## Proteome of mouse bone marrow haematopoietic stem cells: wild-type vs Lamp2a knockout, at rest or after 5-fluorouracil, and from old mice

Haematopoietic stem cells were isolated from the bone marrow of adult mice and analysed by gel-based LC-MS/MS with spectral counting. The mice were wild-type, lacking LAMP2A (the lysosomal receptor needed for chaperone-mediated autophagy), or old wild-type. Some mice were given 5-fluorouracil, which kills dividing blood cells and drives normally quiescent stem cells into cycle to regenerate the marrow.

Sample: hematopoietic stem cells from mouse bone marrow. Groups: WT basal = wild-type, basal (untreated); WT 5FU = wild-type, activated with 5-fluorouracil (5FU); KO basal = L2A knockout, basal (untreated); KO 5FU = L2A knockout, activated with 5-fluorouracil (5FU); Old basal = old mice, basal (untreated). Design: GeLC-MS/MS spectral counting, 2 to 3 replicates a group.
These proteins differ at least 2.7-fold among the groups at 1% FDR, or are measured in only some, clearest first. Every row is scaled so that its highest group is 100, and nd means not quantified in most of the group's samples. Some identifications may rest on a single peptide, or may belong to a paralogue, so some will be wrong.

| Gene name | Protein name | WT basal | WT 5FU | KO basal | KO 5FU | Old basal |
| --- | --- | --- | --- | --- | --- | --- |
| Aldh1a1 | Aldehyde dehydrogenase 1A1 | 8 | 12 | 16 | 9 | 100 |
| Aars1 | Alanine--tRNA ligase, cytoplasmic | 8 | 100 | 15 | 83 | 14 |
| Ftl1 | Ferritin light chain 1 | 100 | 43 | 88 | 11 | 79 |
| H1-0 | Histone H1.0 | 74 | 11 | 56 | 19 | 100 |
| Rrm1 | Ribonucleoside-diphosphate reductase large subunit | 23 | 95 | nd | 100 | 11 |
| Hdgfl3 | Hepatoma-derived growth factor-related protein 3 | 32 | nd | 60 | 13 | 100 |
| Hsph1 | Heat shock protein 105 kDa | 27 | 100 | 34 | 88 | 12 |
| Gda | Guanine deaminase | 12 | nd | 17 | nd | 100 |
| Tgm2 | Protein-glutamine gamma-glutamyltransferase 2 | 20 | 20 | 37 | 15 | 100 |
| Plec | Plectin | 40 | 98 | 16 | 100 | 81 |
| Dnm1l | Dynamin-1-like protein | 61 | 100 | 23 | 92 | 13 |
| Ak1 | Adenylate kinase isoenzyme 1 | 52 | 26 | 80 | 21 | 100 |
| Etf1 | Eukaryotic peptide chain release factor subunit 1 | 23 | 100 | 34 | 93 | 56 |
| Mpo | Myeloperoxidase | 100 | 55 | 67 | 27 | 94 |
| Gstm1 | Glutathione S-transferase Mu 1 | 58 | 46 | 59 | 27 | 100 |
| Anxa6 | Annexin A6 | 78 | 63 | 100 | 69 | 29 |
| Lmnb2 | Lamin-B2 | 62 | 37 | 66 | 36 | 100 |

Ribonucleotide reductase (Rrm1), alanyl-tRNA synthetase, Hsp105 and release factor eRF1 peak in the 5-fluorouracil groups of both genotypes, consistent with stem cells entering the cell cycle and making more protein. Aldh1a1, guanine deaminase, transglutaminase 2 and histone H1.0 are highest in cells from old mice. Myeloperoxidase is highest in the unstimulated wild-type and old groups, which may reflect myeloid-primed or contaminating cells in the sorted population.